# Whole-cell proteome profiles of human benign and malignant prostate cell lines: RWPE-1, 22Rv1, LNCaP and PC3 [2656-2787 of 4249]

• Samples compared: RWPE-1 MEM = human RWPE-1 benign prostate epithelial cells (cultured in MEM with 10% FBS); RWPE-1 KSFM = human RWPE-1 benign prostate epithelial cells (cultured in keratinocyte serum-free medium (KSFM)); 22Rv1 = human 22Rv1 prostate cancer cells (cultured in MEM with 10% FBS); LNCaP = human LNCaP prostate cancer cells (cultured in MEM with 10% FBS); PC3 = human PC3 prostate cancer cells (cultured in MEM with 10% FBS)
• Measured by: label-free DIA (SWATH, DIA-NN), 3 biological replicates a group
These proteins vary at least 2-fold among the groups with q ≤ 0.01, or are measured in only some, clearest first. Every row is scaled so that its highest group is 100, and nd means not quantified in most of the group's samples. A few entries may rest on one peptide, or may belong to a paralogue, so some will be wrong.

Protein PBDC1 (PBDC1): RWPE-1 MEM = 51, RWPE-1 KSFM = 49, 22Rv1 = 48, LNCaP = 70, PC3 = 100; Secretory carrier-associated membrane protein 3 (SCAMP3): RWPE-1 MEM = 53, RWPE-1 KSFM = 48, 22Rv1 = 97, LNCaP = 74, PC3 = 100; Large ribosomal subunit protein mL65 (MRPS30): RWPE-1 MEM = 53, RWPE-1 KSFM = 80, 22Rv1 = 94, LNCaP = 100, PC3 = 48; Regulator of G-protein signaling 10 (RGS10): RWPE-1 MEM = 100, RWPE-1 KSFM = 83, 22Rv1 = 22, LNCaP = 40, PC3 = 86; GH3 domain-containing protein (GHDC): RWPE-1 MEM = 53, RWPE-1 KSFM = 71, 22Rv1 = 100, LNCaP = 97, PC3 = 32; Alpha-endosulfine (ENSA): RWPE-1 MEM = 75, RWPE-1 KSFM = 67, 22Rv1 = 100, LNCaP = 33, PC3 = 55; TP53-binding protein 1 (TP53BP1): RWPE-1 MEM = 77, RWPE-1 KSFM = 82, 22Rv1 = 42, LNCaP = 38, PC3 = 100; Electrogenic aspartate/glutamate antiporter SLC25A13, mitochondrial (SLC25A13): RWPE-1 MEM = 48, RWPE-1 KSFM = 51, 22Rv1 = 100, LNCaP = 82, PC3 = 64; Dual specificity mitogen-activated protein kinase kinase 3 (MAP2K3): RWPE-1 MEM = 54, RWPE-1 KSFM = 45, 22Rv1 = 57, LNCaP = 100, PC3 = 59; Oxidation resistance protein 1 (OXR1): RWPE-1 MEM = 44, RWPE-1 KSFM = 41, 22Rv1 = 41, LNCaP = 44, PC3 = 100; Thymidine phosphorylase (TYMP): RWPE-1 MEM = 62, RWPE-1 KSFM = 39, 22Rv1 = 58, LNCaP = 43, PC3 = 100; Metaxin-3 (MTX3): RWPE-1 MEM = 62, RWPE-1 KSFM = 93, 22Rv1 = 60, LNCaP = 100, PC3 = 42; Mitotic checkpoint serine/threonine-protein kinase BUB1 beta (BUB1B): RWPE-1 MEM = 34, RWPE-1 KSFM = 62, 22Rv1 = 64, LNCaP = 47, PC3 = 100; TBC1 domain family member 2A (TBC1D2): RWPE-1 MEM = 100, RWPE-1 KSFM = 83, 22Rv1 = nd, LNCaP = 20, PC3 = 30; Insulin receptor substrate 2 (IRS2): RWPE-1 MEM = 78, RWPE-1 KSFM = 100, 22Rv1 = 81, LNCaP = 29, PC3 = nd; Serine/threonine-protein phosphatase 2A 56 kDa regulatory subunit epsilon isoform (PPP2R5E): RWPE-1 MEM = 65, RWPE-1 KSFM = 65, 22Rv1 = 67, LNCaP = 46, PC3 = 100; Heme A synthase COX15 (COX15): RWPE-1 MEM = 77, RWPE-1 KSFM = 100, 22Rv1 = 68, LNCaP = 47, PC3 = 41; E3 ubiquitin-protein ligase listerin (LTN1): RWPE-1 MEM = 74, RWPE-1 KSFM = 66, 22Rv1 = 39, LNCaP = nd, PC3 = 100; Peptidyl-prolyl cis-trans isomerase G (PPIG): RWPE-1 MEM = 95, RWPE-1 KSFM = 100, 22Rv1 = 36, LNCaP = 77, PC3 = 69; BRO1 domain-containing protein BROX (BROX): RWPE-1 MEM = 58, RWPE-1 KSFM = 45, 22Rv1 = 100, LNCaP = 64, PC3 = 69; Protein FAM83D (FAM83D): RWPE-1 MEM = 44, RWPE-1 KSFM = 100, 22Rv1 = 58, LNCaP = 35, PC3 = 100; MYG1 exonuclease (MYG1): RWPE-1 MEM = 99, RWPE-1 KSFM = 96, 22Rv1 = 46, LNCaP = 100, PC3 = 95; Glycosaminoglycan xylosylkinase (FAM20B): RWPE-1 MEM = 58, RWPE-1 KSFM = 47, 22Rv1 = 100, LNCaP = 75, PC3 = 50; Protein scribble homolog (SCRIB): RWPE-1 MEM = 68, RWPE-1 KSFM = 82, 22Rv1 = 86, LNCaP = 47, PC3 = 100; Lipid droplet-regulating VLDL assembly factor AUP1 (AUP1): RWPE-1 MEM = 77, RWPE-1 KSFM = 66, 22Rv1 = 43, LNCaP = nd, PC3 = 100; Phosphatidylinositol 4-kinase alpha (PI4KA): RWPE-1 MEM = 42, RWPE-1 KSFM = 44, 22Rv1 = 87, LNCaP = 86, PC3 = 100; Probable ATP-dependent RNA helicase DDX20 (DDX20): RWPE-1 MEM = 86, RWPE-1 KSFM = 100, 22Rv1 = 77, LNCaP = 59, PC3 = 42; BTB/POZ domain-containing protein KCTD5 (KCTD5): RWPE-1 MEM = 100, RWPE-1 KSFM = 31, 22Rv1 = 63, LNCaP = 42, PC3 = 64; AMP deaminase 3 (AMPD3): RWPE-1 MEM = 38, RWPE-1 KSFM = 31, 22Rv1 = nd, LNCaP = nd, PC3 = 100.
Cathepsin D (CTSD): RWPE-1 MEM = 70, RWPE-1 KSFM = 46, 22Rv1 = 44, LNCaP = 100, PC3 = 47; Brefeldin A-inhibited guanine nucleotide-exchange protein 1 (ARFGEF1): RWPE-1 MEM = 49, RWPE-1 KSFM = 44, 22Rv1 = 100, LNCaP = 72, PC3 = 96; Protein ECT2 (ECT2): RWPE-1 MEM = 38, RWPE-1 KSFM = 78, 22Rv1 = 64, LNCaP = 34, PC3 = 100; Glutamine amidotransferase-like class 1 domain-containing protein 3, mitochondrial (GATD3): RWPE-1 MEM = 45, RWPE-1 KSFM = 54, 22Rv1 = 74, LNCaP = 100, PC3 = 60; ATP synthase F(1) complex subunit epsilon, mitochondrial (ATP5F1E/ATP5F1EP2): RWPE-1 MEM = 69, RWPE-1 KSFM = 70, 22Rv1 = 100, LNCaP = 85, PC3 = 40; Laminin subunit gamma-2 (LAMC2): RWPE-1 MEM = 75, RWPE-1 KSFM = 33, 22Rv1 = nd, LNCaP = nd, PC3 = 100; Dermatan-sulfate epimerase-like protein (DSEL): RWPE-1 MEM = nd, RWPE-1 KSFM = nd, 22Rv1 = 100, LNCaP = 47, PC3 = 24; Gem-associated protein 4 (GEMIN4): RWPE-1 MEM = 81, RWPE-1 KSFM = 100, 22Rv1 = 71, LNCaP = 58, PC3 = 42; Importin-8 (IPO8): RWPE-1 MEM = 48, RWPE-1 KSFM = 61, 22Rv1 = 100, LNCaP = 63, PC3 = 61; 2-amino-3-ketobutyrate coenzyme A ligase, mitochondrial (GCAT): RWPE-1 MEM = 52, RWPE-1 KSFM = 57, 22Rv1 = 86, LNCaP = 100, PC3 = 47; Ribosome maturation protein SBDS (SBDS): RWPE-1 MEM = 100, RWPE-1 KSFM = 97, 22Rv1 = 62, LNCaP = 50, PC3 = 89; tRNA-uridine aminocarboxypropyltransferase 2 (DTWD2): RWPE-1 MEM = 47, RWPE-1 KSFM = 100, 22Rv1 = 46, LNCaP = 92, PC3 = 32; Serine/threonine-protein kinase A-Raf (ARAF): RWPE-1 MEM = 44, RWPE-1 KSFM = 55, 22Rv1 = 60, LNCaP = 51, PC3 = 100; Ubiquitin-conjugating enzyme E2 R1 (CDC34): RWPE-1 MEM = 86, RWPE-1 KSFM = 34, 22Rv1 = 93, LNCaP = 79, PC3 = 100; Ras-related protein Rap-1A (RAP1A): RWPE-1 MEM = 100, RWPE-1 KSFM = 87, 22Rv1 = 48, LNCaP = 49, PC3 = 82; Leucine--tRNA ligase, cytoplasmic (LARS1): RWPE-1 MEM = 75, RWPE-1 KSFM = 100, 22Rv1 = 45, LNCaP = 65, PC3 = 50; WD repeat-containing protein 5 (WDR5): RWPE-1 MEM = 80, RWPE-1 KSFM = 100, 22Rv1 = 71, LNCaP = 56, PC3 = 43; Ras association domain-containing protein 5 (RASSF5): RWPE-1 MEM = 100, RWPE-1 KSFM = 47, 22Rv1 = nd, LNCaP = nd, PC3 = 41; FXYD domain-containing ion transport regulator 3 (FXYD3): RWPE-1 MEM = 90, RWPE-1 KSFM = 100, 22Rv1 = 38, LNCaP = 89, PC3 = nd; Abl interactor 1 (ABI1): RWPE-1 MEM = 100, RWPE-1 KSFM = 75, 22Rv1 = 69, LNCaP = 46, PC3 = 48; DNA replication licensing factor MCM7 (MCM7): RWPE-1 MEM = 79, RWPE-1 KSFM = 63, 22Rv1 = 100, LNCaP = 85, PC3 = 44; Protein FAM107B (FAM107B): RWPE-1 MEM = nd, RWPE-1 KSFM = nd, 22Rv1 = 26, LNCaP = 39, PC3 = 100; Transcription factor ETV6 (ETV6): RWPE-1 MEM = 100, RWPE-1 KSFM = 30, 22Rv1 = 60, LNCaP = 42, PC3 = 30; Inositol polyphosphate 4-phosphatase type II (INPP4B): RWPE-1 MEM = 23, RWPE-1 KSFM = 45, 22Rv1 = 43, LNCaP = 100, PC3 = 58; AP-1 complex subunit mu-1 (AP1M1): RWPE-1 MEM = 48, RWPE-1 KSFM = 58, 22Rv1 = 61, LNCaP = 55, PC3 = 100; Myc box-dependent-interacting protein 1 (BIN1): RWPE-1 MEM = 44, RWPE-1 KSFM = 44, 22Rv1 = 37, LNCaP = 100, PC3 = 97; Glucocorticoid receptor (NR3C1): RWPE-1 MEM = 100, RWPE-1 KSFM = 68, 22Rv1 = 31, LNCaP = nd, PC3 = 39; 28S rRNA (uridine-N(3))-methyltransferase (SPOUT1): RWPE-1 MEM = 100, RWPE-1 KSFM = 73, 22Rv1 = 49, LNCaP = 53, PC3 = 40; Solute carrier family 35 member B1 (SLC35B1): RWPE-1 MEM = 48, RWPE-1 KSFM = 41, 22Rv1 = 100, LNCaP = 44, PC3 = 92.
rRNA 2'-O-methyltransferase fibrillarin (FBL): RWPE-1 MEM = 89, RWPE-1 KSFM = 100, 22Rv1 = 44, LNCaP = 79, PC3 = 45; Transmembrane protein 263 (TMEM263): RWPE-1 MEM = nd, RWPE-1 KSFM = 20, 22Rv1 = 41, LNCaP = 36, PC3 = 100; Sorting nexin-33 (SNX33): RWPE-1 MEM = 100, RWPE-1 KSFM = 58, 22Rv1 = nd, LNCaP = 26, PC3 = 61; Interferon-related developmental regulator 2 (IFRD2): RWPE-1 MEM = 41, RWPE-1 KSFM = 100, 22Rv1 = 38, LNCaP = 76, PC3 = 48; Melanoma-associated antigen D4 (MAGED4): RWPE-1 MEM = 51, RWPE-1 KSFM = 68, 22Rv1 = 29, LNCaP = nd, PC3 = 100; Nucleoside diphosphate kinase B (NME2): RWPE-1 MEM = 45, RWPE-1 KSFM = 52, 22Rv1 = 66, LNCaP = 69, PC3 = 100; Protein disulfide-isomerase A3 (PDIA3): RWPE-1 MEM = 47, RWPE-1 KSFM = 72, 22Rv1 = 96, LNCaP = 69, PC3 = 100; Ribose-phosphate pyrophosphokinase 2 (PRPS2): RWPE-1 MEM = 48, RWPE-1 KSFM = 63, 22Rv1 = 76, LNCaP = 100, PC3 = 72; Proto-oncogene tyrosine-protein kinase Src (SRC): RWPE-1 MEM = 66, RWPE-1 KSFM = 55, 22Rv1 = 69, LNCaP = 49, PC3 = 100; Protein regulator of cytokinesis 1 (PRC1): RWPE-1 MEM = 56, RWPE-1 KSFM = 100, 22Rv1 = 77, LNCaP = 39, PC3 = 71; Ectonucleotide pyrophosphatase/phosphodiesterase family member 5 (ENPP5): RWPE-1 MEM = 25, RWPE-1 KSFM = nd, 22Rv1 = 44, LNCaP = 100, PC3 = nd; Lipoma-preferred partner (LPP): RWPE-1 MEM = 50, RWPE-1 KSFM = 44, 22Rv1 = 44, LNCaP = 64, PC3 = 100; Heat shock 70 kDa protein 12A (HSPA12A): RWPE-1 MEM = 53, RWPE-1 KSFM = 100, 22Rv1 = 28, LNCaP = 44, PC3 = nd; Synaptobrevin homolog YKT6 (YKT6): RWPE-1 MEM = 50, RWPE-1 KSFM = 46, 22Rv1 = 57, LNCaP = 53, PC3 = 100; Serine/threonine-protein phosphatase 4 regulatory subunit 3B (PPP4R3B): RWPE-1 MEM = 44, RWPE-1 KSFM = 42, 22Rv1 = 100, LNCaP = 59, PC3 = 95; WD repeat-containing protein 3 (WDR3): RWPE-1 MEM = 77, RWPE-1 KSFM = 100, 22Rv1 = 42, LNCaP = 64, PC3 = 68; Kelch-like protein 42 (KLHL42): RWPE-1 MEM = 39, RWPE-1 KSFM = 40, 22Rv1 = 53, LNCaP = 53, PC3 = 100; U3 small nucleolar RNA-associated protein 14 homolog A (UTP14A): RWPE-1 MEM = 100, RWPE-1 KSFM = 82, 22Rv1 = 44, LNCaP = 86, PC3 = 72; Serine/threonine-protein kinase Nek9 (NEK9): RWPE-1 MEM = 46, RWPE-1 KSFM = 61, 22Rv1 = 70, LNCaP = 100, PC3 = 73; Coenzyme Q-binding protein COQ10 homolog B, mitochondrial (COQ10B): RWPE-1 MEM = 24, RWPE-1 KSFM = 25, 22Rv1 = 100, LNCaP = 60, PC3 = 46; Ubiquitin carboxyl-terminal hydrolase 9X (USP9X): RWPE-1 MEM = 46, RWPE-1 KSFM = 57, 22Rv1 = 65, LNCaP = 52, PC3 = 100; V-type proton ATPase 116 kDa subunit a 3 (TCIRG1): RWPE-1 MEM = 72, RWPE-1 KSFM = 43, 22Rv1 = 46, LNCaP = 55, PC3 = 100; Signal transducer and activator of transcription 6 (STAT6): RWPE-1 MEM = 100, RWPE-1 KSFM = 73, 22Rv1 = 46, LNCaP = nd, PC3 = 42; Paired amphipathic helix protein Sin3b (SIN3B): RWPE-1 MEM = 37, RWPE-1 KSFM = 42, 22Rv1 = 99, LNCaP = 100, PC3 = 76; SUN domain-containing ossification factor (SUCO): RWPE-1 MEM = 31, RWPE-1 KSFM = nd, 22Rv1 = 36, LNCaP = 32, PC3 = 100; WD repeat and HMG-box DNA-binding protein 1 (WDHD1): RWPE-1 MEM = 47, RWPE-1 KSFM = 59, 22Rv1 = 68, LNCaP = 64, PC3 = 100; CDGSH iron-sulfur domain-containing protein 1 (CISD1): RWPE-1 MEM = 86, RWPE-1 KSFM = 100, 22Rv1 = 73, LNCaP = 92, PC3 = 41; Ethanolamine kinase 1 (ETNK1): RWPE-1 MEM = 38, RWPE-1 KSFM = nd, 22Rv1 = 63, LNCaP = 41, PC3 = 100; RNA-binding protein 15 (RBM15): RWPE-1 MEM = 83, RWPE-1 KSFM = 100, 22Rv1 = 47, LNCaP = 58, PC3 = 45.
Phosphatidate cytidylyltransferase 2 (CDS2): RWPE-1 MEM = 41, RWPE-1 KSFM = 40, 22Rv1 = 55, LNCaP = 53, PC3 = 100; E3 ubiquitin-protein ligase UHRF2 (UHRF2): RWPE-1 MEM = 41, RWPE-1 KSFM = 51, 22Rv1 = 45, LNCaP = 100, PC3 = 93; Arylsulfatase B (ARSB): RWPE-1 MEM = 25, RWPE-1 KSFM = 28, 22Rv1 = 40, LNCaP = 100, PC3 = 53; Serine/threonine-protein phosphatase 6 regulatory subunit 1 (PPP6R1): RWPE-1 MEM = 49, RWPE-1 KSFM = 47, 22Rv1 = 61, LNCaP = 42, PC3 = 100; Glucosamine-6-phosphate deaminase 2 (GNPDA2): RWPE-1 MEM = 69, RWPE-1 KSFM = 75, 22Rv1 = 37, LNCaP = 100, PC3 = 63; Bifunctional UDP-N-acetylglucosamine 2-epimerase/N-acetylmannosamine kinase (GNE): RWPE-1 MEM = 36, RWPE-1 KSFM = 44, 22Rv1 = 34, LNCaP = 18, PC3 = 100; Ubiquitin carboxyl-terminal hydrolase 14 (USP14): RWPE-1 MEM = 50, RWPE-1 KSFM = 64, 22Rv1 = 100, LNCaP = 92, PC3 = 80; ADP-ribosylation factor-like protein 2-binding protein (ARL2BP): RWPE-1 MEM = 51, RWPE-1 KSFM = 61, 22Rv1 = 89, LNCaP = 100, PC3 = 43; CDGSH iron-sulfur domain-containing protein 2 (CISD2): RWPE-1 MEM = 100, RWPE-1 KSFM = 98, 22Rv1 = 92, LNCaP = 98, PC3 = 48; Peripheral plasma membrane protein CASK (CASK): RWPE-1 MEM = 44, RWPE-1 KSFM = 47, 22Rv1 = 100, LNCaP = 62, PC3 = 45; CD109 antigen (CD109): RWPE-1 MEM = 100, RWPE-1 KSFM = 62, 22Rv1 = 36, LNCaP = nd, PC3 = 47; Protein FRG1 (FRG1): RWPE-1 MEM = 100, RWPE-1 KSFM = 96, 22Rv1 = 47, LNCaP = 43, PC3 = 27; DIS3-like exonuclease 2 (DIS3L2): RWPE-1 MEM = 79, RWPE-1 KSFM = 100, 22Rv1 = 92, LNCaP = 41, PC3 = 81; Golgi SNAP receptor complex member 1 (GOSR1): RWPE-1 MEM = 76, RWPE-1 KSFM = 73, 22Rv1 = 47, LNCaP = 100, PC3 = 42; pre-rRNA 2'-O-ribose RNA methyltransferase FTSJ3 (FTSJ3): RWPE-1 MEM = 85, RWPE-1 KSFM = 100, 22Rv1 = 41, LNCaP = 57, PC3 = 75; Small ribosomal subunit protein mS40 (MRPS18B): RWPE-1 MEM = 68, RWPE-1 KSFM = 96, 22Rv1 = 100, LNCaP = 97, PC3 = 46; Zinc finger MYM-type protein 2 (ZMYM2): RWPE-1 MEM = 37, RWPE-1 KSFM = 56, 22Rv1 = 60, LNCaP = 100, PC3 = 52; Protein FAM117B (FAM117B): RWPE-1 MEM = 37, RWPE-1 KSFM = 52, 22Rv1 = 67, LNCaP = 68, PC3 = 100; ER membrane protein complex subunit 3 (EMC3): RWPE-1 MEM = 92, RWPE-1 KSFM = 89, 22Rv1 = 47, LNCaP = 92, PC3 = 100; Laminin subunit alpha-3 (LAMA3): RWPE-1 MEM = 26, RWPE-1 KSFM = 100, 22Rv1 = 23, LNCaP = nd, PC3 = 47; Dual E2 ubiquitin-conjugating enzyme/E3 ubiquitin-protein ligase BIRC6 (BIRC6): RWPE-1 MEM = 39, RWPE-1 KSFM = 41, 22Rv1 = 48, LNCaP = 57, PC3 = 100; Proline-rich AKT1 substrate 1 (AKT1S1): RWPE-1 MEM = 45, RWPE-1 KSFM = 48, 22Rv1 = 70, LNCaP = 67, PC3 = 100; Coiled-coil domain-containing protein 134 (CCDC134): RWPE-1 MEM = 41, RWPE-1 KSFM = 53, 22Rv1 = 91, LNCaP = 100, PC3 = 67; Ras GTPase-activating protein-binding protein 1 (G3BP1): RWPE-1 MEM = 100, RWPE-1 KSFM = 81, 22Rv1 = 61, LNCaP = 52, PC3 = 49; Condensin-2 complex subunit G2 (NCAPG2): RWPE-1 MEM = 35, RWPE-1 KSFM = 43, 22Rv1 = 100, LNCaP = 40, PC3 = 66; Pyruvate dehydrogenase phosphatase regulatory subunit, mitochondrial (PDPR): RWPE-1 MEM = 89, RWPE-1 KSFM = 100, 22Rv1 = 66, LNCaP = 46, PC3 = 75; ATP-binding cassette sub-family C member 3 (ABCC3): RWPE-1 MEM = 42, RWPE-1 KSFM = nd, 22Rv1 = 37, LNCaP = 32, PC3 = 100; Spliceosome-associated protein CWC27 homolog (CWC27): RWPE-1 MEM = 87, RWPE-1 KSFM = 100, 22Rv1 = 70, LNCaP = 37, PC3 = 39; DET1- and DDB1-associated protein 1 (DDA1): RWPE-1 MEM = 47, RWPE-1 KSFM = 46, 22Rv1 = 57, LNCaP = 33, PC3 = 100.
Sugar phosphate exchanger 3 (SLC37A3): RWPE-1 MEM = 30, RWPE-1 KSFM = 36, 22Rv1 = 89, LNCaP = 67, PC3 = 100; Programmed cell death protein 6 (PDCD6): RWPE-1 MEM = 64, RWPE-1 KSFM = 66, 22Rv1 = 46, LNCaP = 57, PC3 = 100; 60S ribosome subunit biogenesis protein NIP7 homolog (NIP7): RWPE-1 MEM = 86, RWPE-1 KSFM = 100, 22Rv1 = 53, LNCaP = 75, PC3 = 38; Serine/arginine-rich splicing factor 7 (SRSF7): RWPE-1 MEM = 86, RWPE-1 KSFM = 100, 22Rv1 = 73, LNCaP = 60, PC3 = 48; Gamma-glutamylaminecyclotransferase (GGACT): RWPE-1 MEM = 24, RWPE-1 KSFM = 30, 22Rv1 = 100, LNCaP = nd, PC3 = nd; Large ribosomal subunit protein mL39 (MRPL39): RWPE-1 MEM = 60, RWPE-1 KSFM = 76, 22Rv1 = 90, LNCaP = 100, PC3 = 49; PALM2-AKAP2 fusion protein (PALM2AKAP2): RWPE-1 MEM = 54, RWPE-1 KSFM = 42, 22Rv1 = nd, LNCaP = nd, PC3 = 100; Epsin-1 (EPN1): RWPE-1 MEM = 41, RWPE-1 KSFM = 40, 22Rv1 = 45, LNCaP = 63, PC3 = 100; Tropomodulin-3 (TMOD3): RWPE-1 MEM = 100, RWPE-1 KSFM = 78, 22Rv1 = 46, LNCaP = 52, PC3 = 60; RNA-binding protein FXR2 (FXR2): RWPE-1 MEM = 49, RWPE-1 KSFM = 51, 22Rv1 = 87, LNCaP = 100, PC3 = 48; Complex I assembly factor TMEM126B, mitochondrial (TMEM126B): RWPE-1 MEM = 41, RWPE-1 KSFM = 30, 22Rv1 = 65, LNCaP = 100, PC3 = 77; Mothers against decapentaplegic homolog 3 (SMAD3): RWPE-1 MEM = 71, RWPE-1 KSFM = 41, 22Rv1 = 24, LNCaP = nd, PC3 = 100; Dolichyl pyrophosphate Glc1Man9GlcNAc2 alpha-1,3-glucosyltransferase (ALG8): RWPE-1 MEM = 49, RWPE-1 KSFM = 46, 22Rv1 = 94, LNCaP = 100, PC3 = 90; Transforming growth factor beta-1-induced transcript 1 protein (TGFB1I1): RWPE-1 MEM = 28, RWPE-1 KSFM = 35, 22Rv1 = nd, LNCaP = nd, PC3 = 100; Transmembrane reductase CYB561D2 (CYB561D2): RWPE-1 MEM = 37, RWPE-1 KSFM = 35, 22Rv1 = 82, LNCaP = 90, PC3 = 100; Succinate dehydrogenase [ubiquinone] iron-sulfur subunit, mitochondrial (SDHB): RWPE-1 MEM = 89, RWPE-1 KSFM = 100, 22Rv1 = 93, LNCaP = 74, PC3 = 49.